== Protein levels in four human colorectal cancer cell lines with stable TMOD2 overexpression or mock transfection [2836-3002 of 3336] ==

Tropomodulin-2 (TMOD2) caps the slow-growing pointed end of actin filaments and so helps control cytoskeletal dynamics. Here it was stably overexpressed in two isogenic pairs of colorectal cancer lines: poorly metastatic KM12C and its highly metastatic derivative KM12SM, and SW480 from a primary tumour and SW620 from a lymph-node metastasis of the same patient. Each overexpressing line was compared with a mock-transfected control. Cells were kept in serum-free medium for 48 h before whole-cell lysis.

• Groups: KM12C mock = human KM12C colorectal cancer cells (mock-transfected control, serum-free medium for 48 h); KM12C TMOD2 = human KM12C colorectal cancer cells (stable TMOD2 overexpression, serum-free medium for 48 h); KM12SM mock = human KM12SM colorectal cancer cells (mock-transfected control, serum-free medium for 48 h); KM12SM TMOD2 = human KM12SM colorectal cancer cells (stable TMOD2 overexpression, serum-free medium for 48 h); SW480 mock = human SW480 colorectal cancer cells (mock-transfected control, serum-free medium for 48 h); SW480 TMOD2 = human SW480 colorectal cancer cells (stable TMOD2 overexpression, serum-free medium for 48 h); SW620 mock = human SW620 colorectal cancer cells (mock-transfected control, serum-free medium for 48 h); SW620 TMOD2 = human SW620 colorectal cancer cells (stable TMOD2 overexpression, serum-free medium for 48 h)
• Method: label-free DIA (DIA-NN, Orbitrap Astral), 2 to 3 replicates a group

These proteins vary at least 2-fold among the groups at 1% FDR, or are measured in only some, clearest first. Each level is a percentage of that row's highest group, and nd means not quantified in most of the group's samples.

Symbol,Description,KM12C mock,KM12C TMOD2,KM12SM mock,KM12SM TMOD2,SW480 mock,SW480 TMOD2,SW620 mock,SW620 TMOD2
IGSF8,Immunoglobulin superfamily member 8,99,81,76,33,100,79,34,30
PARL,"Presenilin-associated rhomboid-like protein, mitochondrial",53,68,97,89,100,81,47,53
ATR,Serine/threonine-protein kinase ATR,47,48,43,47,100,80,53,60
ATXN3,Ataxin-3,55,57,64,64,91,100,47,49
PNISR,Arginine/serine-rich protein PNISR,68,69,80,100,41,46,48,53
HJURP,Holliday junction recognition protein,46,59,71,51,98,100,34,55
PAM,Peptidyl-glycine alpha-amidating monooxygenase,44,40,31,65,51,43,100,65
ARMH3,Armadillo-like helical domain-containing protein 3,70,84,100,85,49,48,38,49
CCDC90B,"Coiled-coil domain-containing protein 90B, mitochondrial",45,45,37,34,96,100,69,50
GTSE1,G2 and S phase-expressed protein 1,59,64,55,37,81,100,59,79
A1BG,Alpha-1B-glycoprotein,43,100,62,91,56,25,56,nd
ARHGEF10L,Rho guanine nucleotide exchange factor 10-like protein,100,94,52,40,nd,41,65,43
UBE2C,Ubiquitin-conjugating enzyme E2 C,68,91,50,48,81,78,55,100
SMC5,Structural maintenance of chromosomes protein 5,79,89,71,78,76,100,42,54
MTMR2,"Phosphatidylinositol-3,5-bisphosphate 3-phosphatase MTMR2",52,65,40,56,46,54,100,89
SPAST,Spastin,55,40,56,72,77,100,88,87
NUMBL,Numb-like protein,55,44,56,nd,100,65,35,44
DCUN1D4,DCN1-like protein 4,62,96,30,52,59,100,51,39
NPEPL1,Probable aminopeptidase NPEPL1,100,68,44,72,71,74,64,89
FOSL2,Fos-related antigen 2,84,39,76,100,65,61,28,39
KIF1B,Kinesin-like protein KIF1B,73,68,100,82,73,72,48,61
TMEM106B,Transmembrane protein 106B,94,80,64,43,100,73,91,66
PIK3CB,"Phosphatidylinositol 4,5-bisphosphate 3-kinase catalytic subunit beta isoform",39,90,84,68,54,52,81,100
PPIL2,RING-type E3 ubiquitin-protein ligase PPIL2,88,88,51,46,73,68,97,100
ESCO2,N-acetyltransferase ESCO2,41,45,40,59,76,100,43,37
OSBPL2,Oxysterol-binding protein-related protein 2,100,81,58,70,58,49,50,49
SLU7,Pre-mRNA-splicing factor SLU7,38,52,48,62,100,76,48,55
NFATC3,"Nuclear factor of activated T-cells, cytoplasmic 3",56,26,53,61,37,29,85,100
ACYP2,Acylphosphatase-2,100,69,74,71,39,50,55,58
BAD,Bcl2-associated agonist of cell death,64,58,32,38,87,100,84,80
TPRG1L,Tumor protein p63-regulated gene 1-like protein,97,100,58,48,70,56,41,54
NTHL1,Endonuclease III-like protein 1,78,78,72,100,44,55,45,45
TRIM15,E3 ubiquitin-protein ligase TRIM15,36,85,100,52,47,53,43,52
RUNX1,Runt-related transcription factor 1,40,35,35,38,77,95,100,97
MAD2L2,Mitotic spindle assembly checkpoint protein MAD2B,nd,53,nd,26,75,100,33,82
PLEKHG4,Puratrophin-1,100,94,58,87,nd,nd,36,29
SERPINB8,Serpin B8,nd,nd,30,38,94,100,40,32
RNF114,E3 ubiquitin-protein ligase RNF114,53,76,53,47,91,100,97,83
TMEM245,Transmembrane protein 245,63,51,100,39,97,76,70,81
DMAP1,DNA methyltransferase 1-associated protein 1,75,78,70,42,76,81,81,100
MINPP1,Multiple inositol polyphosphate phosphatase 1,85,85,80,100,46,55,79,92
PRMT6,Protein arginine N-methyltransferase 6,48,36,nd,50,50,59,85,100
ADSS1,Adenylosuccinate synthetase isozyme 1,26,61,60,66,66,100,33,96
MAP4K5,Mitogen-activated protein kinase kinase kinase kinase 5,58,43,51,69,50,64,100,88
DTL,Denticleless protein homolog,48,59,59,41,46,60,85,100
EPHA4,Ephrin type-A receptor 4,56,41,54,59,95,100,26,28
PPP1R9A,Neurabin-1,51,42,41,52,91,100,37,29
PTDSS1,Phosphatidylserine synthase 1,56,48,85,100,44,37,40,35
EIF2AK1,Eukaryotic translation initiation factor 2-alpha kinase 1,29,27,51,64,100,59,50,37
C15orf39,Uncharacterized protein C15orf39,47,100,55,100,39,nd,57,37
FBXW11,F-box/WD repeat-containing protein 11,36,57,45,54,87,100,81,99
ATP8A1,Phospholipid-transporting ATPase IA,100,61,41,41,nd,nd,nd,nd
TXNRD3,Thioredoxin reductase 3,61,86,70,100,50,54,41,40
ATP11C,Phospholipid-transporting ATPase IG,28,39,61,57,80,100,48,69
BCL2L14,Apoptosis facilitator Bcl-2-like protein 14,32,42,82,100,nd,nd,nd,nd
AGPAT3,1-acyl-sn-glycerol-3-phosphate acyltransferase gamma,67,49,46,67,91,100,95,99
BANF1,Barrier-to-autointegration factor,39,37,35,100,49,54,51,43
HMCES,Abasic site processing protein HMCES,62,57,80,74,100,98,45,45
XPC,DNA repair protein complementing XP-C cells,47,44,70,100,43,39,35,36
FBXO3,F-box only protein 3,100,85,34,61,48,39,44,51
MBOAT2,Membrane-bound glycerophospholipid O-acyltransferase 2,34,40,60,63,50,49,88,100
TOR4A,Torsin-4A,60,53,100,35,29,32,75,65
GATC,"Glutamyl-tRNA(Gln) amidotransferase subunit C, mitochondrial",64,100,100,83,41,45,nd,39
NR2F2,COUP transcription factor 2,61,54,65,100,45,49,53,43
ILVBL,2-hydroxyacyl-CoA lyase 2,82,100,76,92,59,48,57,52
USP54,Ubiquitin carboxyl-terminal hydrolase 54,93,64,80,100,45,41,44,62
TLE1,Transducin-like enhancer protein 1,100,85,95,98,37,36,nd,nd
DFFA,DNA fragmentation factor subunit alpha,58,100,85,56,68,80,85,50
GSK3A,Glycogen synthase kinase-3 alpha,42,52,55,50,100,66,69,50
FNDC3B,Fibronectin type III domain-containing protein 3B,76,100,78,66,59,64,45,40
URGCP,Up-regulator of cell proliferation,49,47,35,39,74,74,100,85
OGFOD3,2-oxoglutarate and iron-dependent oxygenase domain-containing protein 3,73,43,59,60,28,55,100,54
ADAM15,Disintegrin and metalloproteinase domain-containing protein 15,100,80,61,43,97,86,77,96
UFM1,Ubiquitin-fold modifier 1,86,84,92,100,61,48,89,40
SFXN4,Sideroflexin-4,72,71,75,100,47,52,56,59
TAF9B,Transcription initiation factor TFIID subunit 9B,42,35,28,61,44,56,100,85
SMARCD1,SWI/SNF-related matrix-associated actin-dependent regulator of chromatin subfamily D member 1,50,45,67,49,53,60,100,86
BLTP3A,Bridge-like lipid transfer protein family member 3A,nd,36,41,47,100,53,66,80
VPS51,Vacuolar protein sorting-associated protein 51 homolog,71,61,49,51,100,88,89,86
RABEPK,Rab9 effector protein with kelch motifs,45,49,62,56,100,90,74,98
AMIGO2,Amphoterin-induced protein 2,nd,nd,27,nd,31,nd,100,76
PARP2,Poly [ADP-ribose] polymerase 2,48,42,100,77,49,43,44,49
GMIP,GEM-interacting protein,93,100,82,60,46,54,68,41
CCDC9,Coiled-coil domain-containing protein 9,43,56,68,86,92,100,45,47
RAD17,Cell cycle checkpoint protein RAD17,82,82,100,94,43,42,51,30
TSEN54,tRNA-splicing endonuclease subunit Sen54,66,65,44,70,77,73,92,100
TRAM1,Translocating chain-associated membrane protein 1,78,80,83,100,63,50,69,50
EZH2,Histone-lysine N-methyltransferase EZH2,43,59,63,51,67,69,71,100
TROAP,Tastin,42,33,42,65,100,89,65,82
SBF1,Myotubularin-related protein 5,57,44,40,nd,76,82,83,100
NRBP1,Nuclear receptor-binding protein,58,56,67,46,78,100,66,59
EIF2B2,Translation initiation factor eIF2B subunit beta,64,70,58,44,100,82,73,82
MRPL27,Large ribosomal subunit protein bL27m,100,77,60,54,42,38,78,66
CCDC91,Coiled-coil domain-containing protein 91,42,46,50,44,66,100,96,91
HAUS1,HAUS augmin-like complex subunit 1,45,30,69,36,88,69,63,100
USP40,Ubiquitin carboxyl-terminal hydrolase 40,100,84,74,51,38,68,55,36
RSBN1,Lysine-specific demethylase 9,96,87,92,77,47,78,100,82
INAVA,Innate immunity activator protein,87,83,100,30,nd,30,34,29
MICALL2,MICAL-like protein 2,nd,nd,40,nd,100,100,45,37
ITPA,Inosine triphosphate pyrophosphatase,55,79,54,63,54,46,100,98
PSMG3,Proteasome assembly chaperone 3,38,38,27,nd,100,75,96,39
DMAC2L,"ATP synthase subunit s, mitochondrial",86,69,66,100,77,76,46,51
SAMD4B,Protein Smaug homolog 2,62,37,87,68,78,100,64,70
TDRKH,Tudor and KH domain-containing protein,51,52,73,96,85,100,31,60
TEX2,Testis-expressed protein 2,46,43,48,37,66,51,98,100
SELENOO,"Protein adenylyltransferase SelO, mitochondrial",38,45,37,53,60,54,59,100
CAMKK1,Calcium/calmodulin-dependent protein kinase kinase 1,79,41,38,49,100,29,93,87
TIMM21,Mitochondrial import inner membrane translocase subunit Tim21,72,68,87,100,46,52,67,71
KLC3,Kinesin light chain 3,36,nd,nd,nd,86,100,33,59
STAM2,Signal transducing adapter molecule 2,78,78,43,47,100,79,56,67
MSL2,E3 ubiquitin-protein ligase MSL2,39,44,27,34,49,100,46,55
NHERF2,Na(+)/H(+) exchange regulatory cofactor NHE-RF2,63,63,46,64,97,100,64,87
SAR1B,Small COPII coat GTPase SAR1B,100,68,66,61,80,71,38,56
PACS2,Phosphofurin acidic cluster sorting protein 2,79,63,100,91,33,33,53,52
RCN2,Reticulocalbin-2,78,100,72,43,30,59,63,74
MGRN1,E3 ubiquitin-protein ligase MGRN1,100,85,93,60,100,71,72,30
GPATCH11,G patch domain-containing protein 11,70,50,61,41,90,96,75,100
MRPS30,Large ribosomal subunit protein mL65,96,98,75,70,61,48,100,90
EED,Polycomb protein EED,49,56,68,70,100,92,84,85
WIPI2,WD repeat domain phosphoinositide-interacting protein 2,56,43,67,67,100,95,71,73
NPRL3,GATOR1 complex protein NPRL3,80,89,65,33,69,63,100,78
RER1,Protein RER1,79,100,56,58,47,52,62,69
NSRP1,Nuclear speckle splicing regulatory protein 1,54,50,48,51,100,78,70,55
MB21D2,Nucleotidyltransferase MB21D2,100,79,58,55,41,47,42,50
TRAPPC11,Trafficking protein particle complex subunit 11,68,63,100,69,44,33,36,44
TDRD7,Tudor domain-containing protein 7,79,98,100,85,50,51,55,43
CST7,Cystatin-F,nd,nd,nd,nd,100,58,43,66
KLHL22,Kelch-like protein 22,74,100,28,nd,57,65,nd,38
EIF4ENIF1,Eukaryotic translation initiation factor 4E transporter,88,89,81,62,67,100,28,59
RBM41,RNA-binding protein 41,93,99,58,45,100,80,89,82
DDB2,DNA damage-binding protein 2,46,57,54,55,100,88,47,83
MINDY1,Ubiquitin carboxyl-terminal hydrolase MINDY-1,nd,nd,nd,37,89,100,35,nd
VPS50,Syndetin,49,59,68,67,83,100,56,44
PAGR1,PAXIP1-associated glutamate-rich protein 1,38,35,35,nd,100,56,76,64
OTUD4,OTU domain-containing protein 4,44,50,76,58,100,95,88,94
SAP30,Histone deacetylase complex subunit SAP30,100,40,73,60,44,57,46,37
EPHB3,Ephrin type-B receptor 3,53,29,35,29,59,55,68,100
NSMCE2,E3 SUMO-protein ligase NSE2,71,90,65,89,80,100,41,64
CLCN7,H(+)/Cl(-) exchange transporter 7,72,70,48,62,90,100,55,59
ABCB8,Mitochondrial potassium channel ATP-binding subunit,54,41,29,42,100,99,52,55
CHD3,Chromodomain-helicase-DNA-binding protein 3,75,53,64,69,43,38,100,45
TIMELESS,Protein timeless homolog,50,64,68,46,81,98,89,100
OTC,"Ornithine transcarbamylase, mitochondrial",46,53,96,100,41,nd,62,39
SEMA4C,Semaphorin-4C,58,52,51,50,68,85,100,49
IFT25,Intraflagellar transport protein 25 homolog,41,59,98,57,100,73,62,59
DCAF7,DDB1- and CUL4-associated factor 7,42,43,50,46,100,84,68,66
EXOSC7,Exosome complex component RRP42,58,72,85,45,100,97,65,80
ORMDL3,ORM1-like protein 3,71,100,52,57,58,70,42,45
DBI,Acyl-CoA-binding protein,90,100,72,89,64,70,44,46
RPS6KB2,Ribosomal protein S6 kinase beta-2,89,68,68,100,36,59,78,92
RPP30,Ribonuclease P protein subunit p30,57,44,60,71,100,85,88,91
IFT46,Intraflagellar transport protein 46 homolog,33,nd,63,100,65,68,65,43
AXIN2,Axin-2,nd,nd,nd,nd,90,100,37,36
NCOR2,Nuclear receptor corepressor 2,70,61,34,36,58,54,100,86
ZHX2,Zinc fingers and homeoboxes protein 2,66,66,67,80,100,79,45,44
VRK2,Serine/threonine-protein kinase VRK2,nd,nd,35,41,29,47,75,100
YBEY,Endoribonuclease YbeY,92,78,47,100,73,82,86,85
XPNPEP3,Xaa-Pro aminopeptidase 3,100,79,54,76,83,81,46,54
HAUS8,HAUS augmin-like complex subunit 8,46,52,100,100,75,99,65,50
RFX5,DNA-binding protein RFX5,76,40,78,96,48,52,100,74
ATG4B,Cysteine protease ATG4B,52,62,64,59,46,77,74,100
RAB24,Ras-related protein Rab-24,100,74,88,81,46,63,38,61
SRSF10,Serine/arginine-rich splicing factor 10,54,54,100,73,49,53,79,36
SPG7,Mitochondrial inner membrane m-AAA protease component paraplegin,83,69,100,84,44,55,56,68
ASCL2,Achaete-scute homolog 2,nd,nd,nd,nd,37,45,100,100
DCTPP1,dCTP pyrophosphatase 1,50,100,84,67,88,79,97,55
CYB5A,Cytochrome b5,52,90,78,100,35,nd,35,31